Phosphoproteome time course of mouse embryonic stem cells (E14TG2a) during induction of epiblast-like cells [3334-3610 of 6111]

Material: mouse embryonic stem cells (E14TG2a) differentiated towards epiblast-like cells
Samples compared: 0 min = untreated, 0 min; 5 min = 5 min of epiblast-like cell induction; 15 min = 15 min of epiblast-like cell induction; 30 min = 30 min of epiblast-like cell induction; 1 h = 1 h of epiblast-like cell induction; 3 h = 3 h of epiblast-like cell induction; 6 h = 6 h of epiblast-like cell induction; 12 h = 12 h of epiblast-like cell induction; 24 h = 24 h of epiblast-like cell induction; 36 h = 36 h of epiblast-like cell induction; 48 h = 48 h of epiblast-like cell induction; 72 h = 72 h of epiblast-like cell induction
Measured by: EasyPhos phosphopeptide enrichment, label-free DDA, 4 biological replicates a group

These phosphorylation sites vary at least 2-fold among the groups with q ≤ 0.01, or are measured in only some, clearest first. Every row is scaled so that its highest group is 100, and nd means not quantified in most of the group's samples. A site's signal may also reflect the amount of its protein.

gene_name,site,protein_id,0 min,5 min,15 min,30 min,1 h,3 h,6 h,12 h,24 h,36 h,48 h,72 h
Atp6v0a2,S695,P15920,100,76,85,100,77,69,28,48,51,35,49,13
Camsap3,S1054,Q80VC9,100,93,60,nd,45,32,38,43,41,39,35,17
Dmd,S3627,P11531,nd,nd,100,nd,60,nd,nd,nd,14,nd,nd,nd
Mcm2,S26,P97310,77,46,36,48,48,56,56,71,79,100,83,85
Atxn2l,S633,Q7TQH0,36,30,28,61,61,54,63,63,75,87,100,89
Ccdc85c,S247,E9Q6B2,60,26,24,66,40,35,62,63,72,86,100,85
Tnks1bp1,S869,P58871,28,27,28,52,42,65,74,100,53,47,57,81
Cers5,S407,Q9D6K9,nd,44,51,31,41,46,51,14,nd,100,66,93
Myrf,S31,Q3UR85,nd,nd,nd,nd,nd,nd,nd,14,48,100,14,nd
Ncor2,S2004,Q9WU42,70,83,77,100,91,75,46,46,45,31,25,68
Ckap2,S118,Q3V1H1,54,34,nd,21,36,35,78,100,70,37,23,21
Pitpnc1,S270,Q8K4R4,nd,25,20,nd,84,74,100,62,94,42,49,50
Sntb2,S90,Q61235,98,100,98,96,92,86,76,67,70,46,45,45
Nexn,S172,Q7TPW1,nd,nd,35,nd,74,74,nd,100,86,75,43,17
Pask,S732,Q8CEE6,36,15,14,28,nd,41,33,39,56,100,54,43
Cenpu,S182,Q8C4M7,40,88,84,100,69,43,29,18,16,32,22,25
Ticrr,S1027,Q8BQ33,78,100,61,51,49,79,72,92,66,44,39,30
Brip1,S128,Q5SXJ3,28,45,41,44,44,56,36,85,91,100,91,nd
Atf7,T101,Q8R0S1,51,100,71,86,34,32,39,26,24,28,24,45
Pim2,S30,Q62070,nd,nd,nd,nd,nd,nd,nd,nd,20,100,78,49
5031439G07Rik,T293,Q3UE31,nd,34,38,43,60,62,37,29,41,42,54,100
Spast,S266,Q9QYY8,87,100,77,nd,nd,nd,17,21,nd,23,27,nd
Tmem245,S324,B1AZA5,39,77,92,96,100,49,33,28,14,15,nd,23
Gorasp2,S432,Q99JX3,100,78,75,66,80,45,55,42,nd,28,nd,40
Mybbp1a,S1248,Q7TPV4,34,14,22,37,48,59,49,43,50,100,87,84
Tnik,S649 and/or S651,P83510,75,89,78,68,73,78,57,90,100,68,41,20
Ube4b,S78,Q9ES00,73,100,97,83,74,26,21,27,29,42,53,30
Mybbp1a,S1318,Q7TPV4,61,41,55,23,39,53,89,52,76,100,58,65
Bcar3,S333,Q9QZK2,100,24,13,53,59,24,56,80,55,22,40,40
Bcl9,S686,Q9D219,76,80,83,82,82,76,63,37,47,54,60,100
Prkd2,S198,Q8BZ03,nd,nd,nd,76,100,68,29,15,25,83,47,38
Wwc2,S513,Q6NXJ0,41,71,64,91,100,nd,35,25,32,33,43,nd
Huwe1,S3663,Q7TMY8,24,55,53,65,100,88,54,27,26,nd,31,33
Nup133,S44,Q8R0G9,40,35,41,14,43,49,93,66,85,100,59,56
Shroom3,S1617,Q9QXN0,59,47,35,49,32,45,61,96,100,73,77,70
Slc52a3,S265,Q9D6X5,94,100,89,72,43,46,48,29,nd,nd,nd,nd
Znf609,S467,Q8BZ47,27,87,78,55,24,28,36,43,25,73,100,40
Stag3,S1218,O70576,97,100,59,65,64,74,74,94,45,21,23,20
Mki67,T1416,E9PVX6,23,55,55,nd,53,57,96,56,69,100,63,98
Rbm7,S134,Q9CQT2,23,40,34,19,35,52,100,47,60,63,43,46
Sall1,S594,Q9ER74,57,41,46,43,45,55,51,61,65,67,100,80
Tut1,S133,Q8R3F9,nd,41,37,30,41,43,65,61,81,100,68,42
Mga,T607,A2AWL7,51,43,27,21,24,40,52,51,100,62,52,46
Ranbp2,T950,Q9ERU9,nd,100,95,41,29,nd,nd,nd,nd,nd,nd,nd
Nav2,S1860,V9GXT3,nd,nd,nd,nd,nd,nd,nd,nd,62,100,56,37
Mff,S129,Q6PCP5,nd,100,88,49,26,32,nd,33,23,46,85,74
Itprid2,S738,Q922B9,100,68,68,64,71,61,72,51,45,34,36,28
Kdm4a,T361,Q8BW72,86,83,100,100,74,54,40,36,50,nd,78,78
Mki67,S1704,E9PVX6,29,48,47,59,63,53,72,54,85,100,80,79
Prrc2c,T2797,Q3TLH4,29,nd,nd,nd,nd,100,nd,nd,27,45,nd,20
Zmym4,S1069,A2A791,100,55,72,64,63,49,30,28,21,14,46,82
Prom2,S816,Q3UUY6,nd,nd,nd,nd,nd,nd,nd,nd,nd,23,71,100
Lmo7,S1004,E9PYF4,100,21,33,nd,nd,nd,41,96,100,63,nd,nd
Esyt2,S660,Q3TZZ7,100,28,27,19,14,nd,nd,43,nd,nd,nd,nd
Eme1,S84 and/or S87,Q8BJW7,95,19,nd,nd,14,nd,13,19,23,27,30,100
Myo18a,S2037,Q9JMH9,100,77,78,75,71,93,77,89,82,58,37,50
Nolc1,T504,E9Q5C9,nd,51,52,28,41,35,57,26,61,100,74,nd
Map4,S5,P27546,66,86,100,73,62,nd,87,48,60,34,25,nd
Rai14,S341,Q9EP71,nd,nd,nd,15,51,48,29,55,81,68,52,100
Rbmxl1,S186,Q91VM5,51,36,47,37,44,51,61,58,85,100,71,58
Nhsl3,S1003,A2A7S8,57,55,63,67,40,65,85,76,72,100,49,24
Hnrnpa1,S6,P49312,54,51,54,72,84,100,94,83,60,39,58,72
Cmtr1,S54,Q9DBC3,50,34,30,26,29,39,36,48,53,76,88,100
Nmd3,S468,Q99L48,50,46,58,62,47,40,40,40,42,41,90,100
Larp7,T260,Q05CL8,100,nd,nd,17,nd,25,31,32,49,nd,53,71
Topors,T567,Q80Z37,nd,24,nd,nd,nd,nd,45,46,100,95,nd,49
Ubr5,S90,Q80TP3,42,23,59,22,36,46,77,57,85,100,54,80
Dact2,S450,Q7TN08,72,96,100,81,64,29,26,31,nd,nd,nd,14
Tet2,S376,Q4JK59,74,94,74,100,94,59,25,nd,nd,nd,nd,nd
Tsc2,S1388,Q61037,100,90,73,83,68,66,65,78,64,33,38,59
Prrc2a,S764,Q7TSC1,29,47,31,58,55,41,47,55,76,100,78,37
Adnp,S708,Q9Z103,69,78,100,55,44,45,47,38,46,48,52,54
Nup98,S682,Q6PFD9,22,36,22,39,18,35,61,51,93,100,94,86
Fkbp15,S344,Q6P9Q6,100,95,50,32,35,34,39,43,17,28,nd,nd
Map1b,S2205 and/or S2207,P14873,36,39,45,33,23,33,40,57,51,73,100,74
Spindoc,S223,Q05AH6,nd,36,26,31,35,17,45,54,100,80,68,38
Tnip1,S455,Q9WUU8,39,66,76,89,100,60,46,37,44,47,26,nd
Smarcad1,S103,Q04692,52,38,19,17,nd,32,43,69,83,100,92,44
Mybbp1a,T1191,Q7TPV4,20,37,57,51,66,69,79,49,67,100,62,34
Nufip2,S652,Q5F2E7,nd,nd,nd,nd,nd,nd,19,39,83,92,100,46
Nusap1,S246 and/or T250,Q9ERH4,nd,32,54,21,44,65,100,49,62,64,32,85
Jmjd1c,S1500,Q69ZK6,92,100,89,50,nd,nd,nd,nd,nd,26,15,31
Trim44,S325,Q9QXA7,nd,nd,nd,nd,nd,nd,nd,79,100,95,25,nd
Sap130,S416,Q8BIH0,89,100,82,62,44,39,47,37,49,59,48,45
Cavin1,S389 and/or S391,O54724,nd,nd,nd,nd,43,42,100,69,27,14,30,26
Nolc1,S626,E9Q5C9,36,40,47,35,30,44,42,47,73,100,87,95
Ppp2r5a,S41,Q6PD03,18,43,41,48,50,69,78,67,73,100,73,55
Sqstm1,T272,Q64337,32,34,49,29,67,100,87,31,54,74,56,69
Cep170b,S510,Q80U49,100,17,22,47,28,34,49,63,90,82,68,99
Tp53bp1,S716,P70399,47,31,30,42,33,29,40,37,48,100,97,84
Nexn,S299,Q7TPW1,nd,nd,nd,nd,nd,nd,nd,nd,nd,nd,23,100
Ythdf2,S39,Q91YT7,42,74,86,95,100,53,33,36,43,55,42,34
Gigyf2,T481,Q6Y7W8,nd,74,100,86,45,nd,nd,nd,nd,21,nd,nd
Psrc1,S26,Q9D0P7,22,16,24,30,47,47,77,51,100,89,54,54
Nefm,S44,P08553,26,nd,27,nd,31,30,66,79,100,nd,nd,nd
Phrf1,S447 and/or S457,A6H619,100,100,83,45,37,66,95,63,40,42,29,76
Ttk,T32,P35761,31,39,31,18,26,45,64,58,65,100,62,46
Blm,S343,O88700,52,33,40,36,17,42,41,65,74,100,54,72
Nop2,S767,Q922K7,62,53,90,20,45,63,100,54,70,65,68,86
Szrd1,S37,Q6NXN1,51,20,43,34,43,48,66,77,65,65,100,63
Map7d1,S370,A2AJI0,100,54,nd,nd,nd,15,22,35,52,42,34,37
Lima1,S602,Q9ERG0,nd,96,100,26,48,40,32,nd,nd,nd,nd,nd
Ksr1,S392,Q61097,87,92,85,100,92,76,69,57,46,nd,32,nd
Jpt2,S69,Q6PGH2,100,14,nd,nd,nd,nd,nd,nd,nd,nd,nd,nd
Mki67,S2934,E9PVX6,28,30,29,37,50,48,48,42,65,100,70,50
Setd6,S14,Q9CWY3,84,100,56,59,54,32,31,27,39,13,29,38
Ralgapa2,S819,A3KGS3,57,66,100,81,82,97,52,38,39,47,44,55
Cbx5,S93,Q61686,45,77,100,92,80,28,28,20,28,39,50,35
Washc2,S723,Q6PGL7,50,75,85,100,90,69,69,52,57,57,30,33
Apool,S219,Q78IK4,16,25,nd,nd,nd,nd,nd,nd,nd,nd,100,44
Klf16,S113,P58334,57,14,33,28,18,40,54,66,84,42,100,78
Fxr1,S496,Q61584,50,100,51,65,nd,20,nd,nd,nd,23,nd,nd
Ptk2,S843,P34152,18,33,55,100,68,50,39,46,37,22,17,45
Cgn,S282,P59242,nd,nd,nd,nd,nd,nd,nd,27,39,58,100,97
Ythdf2,S5,Q91YT7,100,40,23,nd,28,nd,48,63,68,80,nd,nd
Tpr,S2105,F6ZDS4,51,52,56,48,53,41,50,66,30,24,99,100
Rab11fip1,S340,Q9D620,82,62,47,35,72,88,85,100,75,52,95,94
Dclk2,S374,Q6PGN3,100,72,75,56,57,68,69,nd,42,nd,24,nd
Dnmt3l,S48,Q9CWR8,nd,nd,nd,nd,nd,nd,nd,nd,35,89,100,52
Atrx,S2471,Q61687,51,40,40,32,26,44,59,85,100,82,73,39
Atxn2l,S562,Q7TQH0,100,73,65,62,47,31,43,43,61,75,32,27
Helb,S402,Q6NVF4,100,62,68,78,66,73,74,43,45,30,37,42
Cwc15,S24 and/or S27 and/or Y30,Q9JHS9,100,95,97,69,66,93,71,56,38,nd,nd,31
Snx17,S437 and/or S440,Q8BVL3,100,23,20,29,20,19,19,49,18,15,nd,23
C2cd5,S293,Q7TPS5,nd,32,27,37,54,70,67,70,54,100,55,23
Gtse1,T406,Q8R080,74,69,70,30,64,73,100,67,96,93,52,32
Riok2,S433,Q9CQS5,43,32,38,49,54,57,60,76,66,80,90,100
Tcof1,T803,O08784,28,39,20,32,30,61,89,100,80,65,56,25
Adrb3,S247,P25962,97,79,36,65,60,59,92,100,13,4,36,nd
Fam169a,S604,Q5XG69,32,nd,25,nd,23,nd,20,21,26,25,100,52
Hmgxb4,S495,Q80Y32,50,38,37,37,26,27,37,45,53,73,100,59
Rpl34,S12,Q9D1R9,48,100,80,69,39,40,22,16,18,24,35,36
Dlg5,S1079,E9Q9R9,nd,100,77,44,71,42,nd,27,nd,nd,13,nd
Baz2b,S1537,A2AUY4,35,57,100,71,63,47,22,26,19,nd,nd,nd
Akap17b,S671 and/or S678,A2A3V1,100,85,83,75,78,66,58,62,59,39,52,44
Eif4e,S24,P63073,100,60,70,80,48,39,24,34,45,19,43,73
Ctif,S18,Q6PEE2,53,72,77,96,98,100,73,53,59,32,37,43
Ctnnd1,S349,P30999,66,42,32,37,40,46,61,84,78,100,81,84
Map1b,S1395,P14873,22,55,27,59,76,66,23,25,50,57,87,100
Zmym2,S305,Q9CU65,55,100,82,91,75,33,25,24,54,49,58,54
Bclaf3,S205,A2AG58,78,100,76,73,78,75,78,96,95,72,57,37
Clspn,S798,Q80YR7,nd,22,nd,nd,nd,nd,nd,24,74,100,30,nd
Rnf168,S197,Q80XJ2,nd,nd,nd,nd,nd,26,36,50,90,100,nd,nd
Mid1ip1,S74,Q9CQ20,nd,nd,30,39,49,nd,nd,21,37,100,53,24
Phip,S683,Q8VDD9,nd,100,nd,nd,nd,22,nd,nd,16,21,nd,nd
Bptf,S1312,A2A654,84,93,100,95,93,67,37,44,53,38,73,41
Plekha7,S853,Q3UIL6,16,61,86,90,100,93,41,nd,31,31,31,28
Gigyf2,S478,Q6Y7W8,nd,74,100,nd,37,nd,nd,nd,nd,21,nd,nd
Tns3,S440,Q5SSZ5,80,72,61,15,20,32,34,77,100,60,23,nd
Mki67,S2425,E9PVX6,41,41,42,48,52,32,57,61,89,100,91,78
Tle3,T328,Q08122,86,47,54,31,62,100,93,61,58,56,34,69
Bin2,S439,D3Z6Q9,45,88,85,100,81,73,73,94,73,15,nd,41
Nup35,S297,Q8R4R6,64,38,41,42,34,73,75,63,92,100,50,78
Setd5,S852 and/or T855,Q5XJV7,74,100,88,96,85,66,52,45,37,42,40,39
Bclaf1,S523,Q8K019,66,51,32,52,58,98,98,85,82,100,100,83
Pdap1,S178,Q3UHX2,51,100,78,68,71,47,40,29,51,84,74,81
Skt,T1248,A2AQ25,80,78,67,34,45,57,69,68,100,100,64,51
Mief1,S55,Q8BGV8,nd,14,14,19,39,81,86,85,91,82,89,100
Atf7ip2,S191,Q3UL97,nd,100,92,65,27,nd,nd,nd,nd,nd,nd,nd
Cic,S2275 and/or S2284,Q924A2,63,100,84,87,81,66,35,35,34,36,23,35
Cast,T479,P51125,92,87,82,85,88,71,71,74,100,71,53,39
Map1a,S1789,Q9QYR6,52,44,45,48,50,48,38,37,61,84,100,71
Taf6,S626,Q62311,77,86,100,71,59,38,50,31,49,26,43,63
Ubap2l,S428,Q80X50,19,100,93,60,48,nd,nd,nd,nd,nd,nd,nd
Mast4,T1388,Q811L6,100,24,33,51,94,78,65,55,36,22,19,40
Arid1a,S697,A2BH40,60,48,60,53,51,67,69,73,85,97,90,100
Vps50,S494,Q8CI71,18,31,36,26,42,93,97,100,100,98,71,56
Rps6ka6,T388,Q7TPS0,nd,55,59,72,94,88,37,23,46,100,62,73
Spp1,S62,P10923,81,32,25,51,72,28,72,81,100,30,23,nd
Pdlim1,S144,O70400,53,77,70,68,65,48,nd,nd,64,100,52,25
Nacc1,S481,Q7TSZ8,66,28,nd,35,20,nd,33,nd,50,100,41,35
Tp53bp1,S332,P70399,38,35,26,28,27,41,33,30,28,59,100,94
Chd8,S2225,Q09XV5,36,40,47,35,28,32,38,49,56,38,81,100
Tsr1,S794,Q5SWD9,nd,nd,nd,nd,nd,33,38,nd,24,32,31,100
Casz1,S719 and/or S720,Q9CWL2,49,nd,nd,nd,nd,17,nd,49,100,72,nd,nd
L1td1,S193,Q587J6,35,32,29,64,15,16,27,nd,79,28,nd,100
Nup88,S541,Q8CEC0,nd,nd,nd,nd,19,nd,nd,nd,nd,nd,71,100
Nipbl,S284,Q6KCD5,100,41,56,56,25,20,62,42,24,18,nd,34
Chaf1a,S122,Q9QWF0,75,82,95,64,100,100,89,49,55,34,16,89
Mast4,S1281,Q811L6,100,42,32,nd,nd,nd,nd,16,nd,nd,nd,nd
Irf2bp2,S250,E9Q1P8,72,90,79,100,86,57,63,74,58,54,34,38
Nup35,S66,Q8R4R6,35,58,60,31,47,56,57,52,77,100,73,59
Mta1,S449,Q8K4B0,93,100,93,59,26,46,58,65,48,66,66,87
Ncor1,S2198,Q60974,100,94,92,79,89,63,82,69,67,56,42,27
Map1b,S343,P14873,nd,nd,nd,19,nd,18,23,23,21,54,100,32
Hltf,S394,Q6PCN7,45,15,29,15,15,50,75,100,72,57,63,65
Phax,S14,Q9JJT9,53,41,34,39,34,45,54,61,54,71,100,79
Nek1,S962,P51954,nd,94,100,79,31,nd,nd,nd,nd,19,nd,16
Rreb1,S1179 and/or S1180,Q3UH06,89,94,100,87,67,52,60,53,58,42,31,36
Mrtfa,S41,Q8K4J6,nd,83,83,100,45,32,nd,nd,nd,nd,nd,23
Erbin,S854,Q80TH2,nd,57,70,72,100,95,88,34,44,44,20,46
Dact3,S412,Q0PHV7,35,nd,31,nd,14,nd,nd,nd,24,37,nd,100
Huwe1,T3930,Q7TMY8,42,78,91,100,83,38,31,30,27,33,49,48
Myrf,S20,Q3UR85,nd,nd,nd,nd,nd,nd,nd,19,59,100,24,28
Csnk1e,S354,Q9JMK2,37,35,23,77,100,75,87,88,78,30,43,74
Vasp,T330,P70460,29,100,91,nd,nd,21,23,nd,nd,21,nd,nd
Iqce,S372,Q6PCQ0,53,51,61,51,56,45,52,53,91,100,89,92
Ablim1,S499,Q8K4G5,100,81,87,38,45,78,81,82,54,nd,nd,32
Brca2,S3151,P97929,100,58,37,29,35,50,52,40,60,70,67,59
Zzef1,S1538,Q5SSH7,89,100,52,46,nd,nd,nd,nd,nd,11,nd,nd
Smg9,S53,Q9DB90,100,66,42,31,nd,25,nd,34,31,49,75,nd
Tp53bp1,S80,P70399,81,49,58,61,48,40,34,34,34,44,62,100
Tfpt,S188,Q3U1J1,52,44,42,27,54,53,58,50,68,100,77,57
Srpk2,S487,O54781,30,96,96,100,80,52,35,35,33,64,49,34
Gspt2,S195,Q149F3,67,100,92,60,58,41,nd,25,nd,50,49,60
Srrm1,S434,Q52KI8,56,6,nd,nd,32,100,50,31,35,67,59,nd
Kmt2a,S2197 and/or S2202,P55200,67,82,100,89,58,37,27,34,36,92,50,62
Fip1l1,S501,D3Z4V2,49,33,31,68,64,70,69,71,65,60,76,100
Cnot4,S324,Q8BT14,78,85,68,100,73,63,37,34,43,29,40,53
Slc12a7,S108,Q9WVL3,52,76,61,100,78,65,71,43,42,nd,22,36
Map1a,S1768 and/or S1772,Q9QYR6,37,36,33,38,38,34,39,36,45,67,100,76
Ulk1,T635,O70405,81,100,90,60,65,88,48,42,41,25,nd,24
Smg9,S4,Q9DB90,95,100,69,23,49,38,43,39,41,41,42,26
Pdap1,S176,Q3UHX2,nd,93,100,59,69,38,35,42,61,93,50,43
Znf410,S106,Q8BKX7,nd,nd,nd,91,100,nd,21,nd,nd,nd,nd,nd
Enah,S144,Q03173,100,78,55,28,21,23,nd,17,nd,22,22,17
Bin2,S430,D3Z6Q9,100,84,90,77,64,73,89,82,70,73,59,29
Brca1,S1137,P48754,100,83,81,75,63,59,68,63,91,79,51,33
Cenpc,T678,P49452,42,37,27,25,30,44,74,46,64,100,73,78
Clns1a,S194,Q61189,nd,53,nd,44,26,29,26,44,53,79,100,nd
Rrp9,S50,Q91WM3,22,16,nd,nd,18,15,21,27,28,43,100,37
Mga,S1450,A2AWL7,100,nd,28,nd,nd,nd,23,28,54,55,29,32
Gigyf1,S137,Q99MR1,nd,28,31,nd,nd,nd,nd,nd,nd,26,nd,100
Sox15,S35,P43267,100,63,58,68,85,37,69,nd,83,43,50,25
Parg,S297,O88622,nd,83,75,100,31,70,47,nd,24,37,47,37
Nup133,S479,Q8R0G9,33,34,45,23,30,41,50,50,59,78,62,100
Map1b,S1391,P14873,22,55,27,59,77,66,22,25,50,57,88,100
Kdm2b,S948,Q6P1G2,33,23,36,41,43,36,28,88,100,61,40,47
Tle3,S240,Q08122,100,66,52,43,43,47,44,41,30,35,33,22
Pacs1,S532,Q8K212,70,9,51,nd,34,29,53,52,67,45,48,100
Rfc1,S244,P35601,27,73,85,100,72,75,65,49,54,62,70,64
Radil,S245 and/or S248,Q69Z89,87,75,63,100,55,28,21,36,35,42,54,96
Eef2k,S473,O08796,100,56,43,44,34,44,31,23,17,nd,nd,37
Limk2,S298,O54785,22,74,100,81,91,88,44,35,30,22,46,78
Pbrm1,S505,Q8BSQ9,30,nd,21,nd,nd,nd,nd,nd,20,nd,nd,100
Ppp1r35,S46,Q9D8C8,68,96,87,77,100,75,62,57,72,32,41,23
Kif2c,S183,Q922S8,24,22,36,22,nd,nd,32,28,61,52,100,49
Dync1li1,T408,Q8R1Q8,85,35,56,15,35,75,81,69,88,100,79,99
Cbx2,S303,P30658,42,nd,nd,nd,nd,nd,27,42,57,100,95,86
Ceacam1,S506,P31809,nd,58,71,95,92,91,100,63,54,nd,nd,nd
Carmil1,S1295,Q6EDY6,32,40,40,99,86,36,19,28,66,91,100,76
Tacc2,S514,Q9JJG0,100,69,68,92,92,93,87,66,50,42,59,84
Epb4.1l1,S75,A2AUK5,47,100,69,67,37,51,43,37,40,14,33,nd
Wnk3,S62,Q80XP9,nd,52,nd,nd,nd,20,48,97,100,89,76,45
Erc1,S21,Q99MI1,47,26,27,16,25,51,49,96,100,48,25,32
Mllt3,S303,A2AM29,nd,90,95,100,46,28,nd,nd,nd,nd,nd,nd
Nup50,S322,Q9JIH2,27,30,77,35,35,52,76,55,60,100,77,72
Snx29,S645,Q9D3S3,75,84,71,100,84,50,30,nd,25,nd,17,48
Nfatc2,S860,Q60591,nd,nd,nd,nd,nd,29,29,41,100,64,33,nd
Sipa1l1,S1412,Q8C0T5,91,46,37,31,31,56,64,86,76,44,53,100
Abi1,S222,Q8CBW3,nd,nd,100,44,34,nd,13,11,nd,35,nd,nd
H1-5,S2,P43276,86,82,63,64,61,82,72,62,28,40,93,100
Dvl3,S697,Q61062,100,17,nd,23,21,25,nd,32,35,24,23,33
Nr3c1,T168,P06537,nd,100,nd,94,79,39,31,27,32,41,nd,42
Prrc2b,S222,Q7TPM1,27,56,34,57,73,66,100,71,76,52,50,23
Rrp12,S92,Q6P5B0,44,33,30,21,17,17,18,22,19,22,27,100
Rbbp6,S1695,P97868,42,32,36,44,67,95,100,87,88,98,95,92
Mark3,S380,Q03141,51,30,25,61,62,68,67,93,86,100,80,88
Ncoa7,S211 and/or S214,Q6DFV7,74,100,77,58,35,nd,nd,32,44,46,38,32
Plekhg3,S766,Q4VAC9,100,74,46,48,56,68,90,64,44,50,30,38
Ahctf1,T1210,Q8CJF7,34,79,72,100,94,47,50,42,64,81,54,96
Mki67,S1895 and/or T1896,E9PVX6,45,54,49,25,47,100,96,56,69,100,53,100
Casp8ap2,S485,Q9WUF3,33,38,32,34,33,46,39,63,63,68,90,100
Araf,T181,P04627,nd,100,88,72,86,30,nd,nd,nd,44,nd,nd
Srp14,S45,P16254,50,100,75,51,22,19,23,24,23,25,31,37
Pou2f1,S371,P25425,51,84,100,72,58,40,48,40,64,46,43,35
Nfatc2ip,T239,O09130,nd,20,23,100,43,39,nd,28,nd,nd,nd,nd
Phax,S16,Q9JJT9,53,41,41,39,34,45,54,61,54,71,100,79
Q9CPS8,S24,Q9CPS8,100,40,32,55,35,43,53,56,52,42,23,19
Ezh2,S366,Q61188,79,99,13,92,100,7,12,8,12,11,96,nd
Cdc42ep4,S223,Q9JM96,69,44,45,53,39,60,77,100,70,30,53,42
Fam193a,S1422,M0QWZ1,34,79,71,100,84,39,37,32,37,28,52,28
Tcf3,S140,P15806,59,95,100,63,68,33,16,28,39,59,30,42
Znf740,S19,Q6NZQ6,100,73,76,76,58,66,59,55,61,45,38,45
Tjp2,S988,Q9Z0U1,82,87,34,38,34,57,nd,74,89,100,70,91
Nmnat1,S137,Q9EPA7,51,22,33,30,23,69,39,74,47,44,47,100
E2f1,S329,Q61501,96,94,100,80,93,97,42,nd,nd,nd,nd,nd